Positive-mode polar metabolites in Xenopus tropicalis stage 41 tadpoles overexpressing wild-type or S160del human IMPDH2

Xenopus tropicalis embryos were injected at the two-cell stage with mRNA for either wild-type human IMPDH2 or the S160del variant, or left uninjected. They were raised to stage 41, and pools of whole tadpoles were profiled by targeted HILIC LC-MS/MS. IMPDH2 oxidises IMP to XMP, the committed and rate-limiting step of de novo guanine nucleotide synthesis. S160del is a disease-associated gain-of-function variant of the enzyme.

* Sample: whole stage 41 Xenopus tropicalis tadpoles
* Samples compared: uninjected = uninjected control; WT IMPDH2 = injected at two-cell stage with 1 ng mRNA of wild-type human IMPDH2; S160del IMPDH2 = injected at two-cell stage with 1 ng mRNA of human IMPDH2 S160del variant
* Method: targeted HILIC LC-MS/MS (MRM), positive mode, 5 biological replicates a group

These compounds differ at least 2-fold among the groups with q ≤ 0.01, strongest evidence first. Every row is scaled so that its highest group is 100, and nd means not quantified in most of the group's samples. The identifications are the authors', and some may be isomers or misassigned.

Guanine: uninjected = 22, WT IMPDH2 = 21, S160del IMPDH2 = 100; Selenomethionine: uninjected = 100, WT IMPDH2 = 72, S160del IMPDH2 = 27; GMP: uninjected = 43, WT IMPDH2 = 41, S160del IMPDH2 = 100; XMP: uninjected = 41, WT IMPDH2 = 39, S160del IMPDH2 = 100; Ornithine: uninjected = 42, WT IMPDH2 = 43, S160del IMPDH2 = 100; Phosphorylcholine: uninjected = 98, WT IMPDH2 = 100, S160del IMPDH2 = 38; Inosine: uninjected = 100, WT IMPDH2 = 83, S160del IMPDH2 = 42; 2-Aminoisobutyric acid: uninjected = 100, WT IMPDH2 = 84, S160del IMPDH2 = 41; Lysine: uninjected = 54, WT IMPDH2 = 49, S160del IMPDH2 = 100; Guanosine: uninjected = 53, WT IMPDH2 = 41, S160del IMPDH2 = 100; Homoarginine: uninjected = 61, WT IMPDH2 = 46, S160del IMPDH2 = 100.

Guanine, GMP, XMP and guanosine, the direct product of the IMPDH step and metabolites downstream of it, are highest in S160del tadpoles. Inosine, which lies on the IMP side of the reaction, is lowest in that group. Tadpoles injected with wild-type IMPDH2 mostly resemble the uninjected controls, and whole-body pools mix all tissues, including remaining yolk.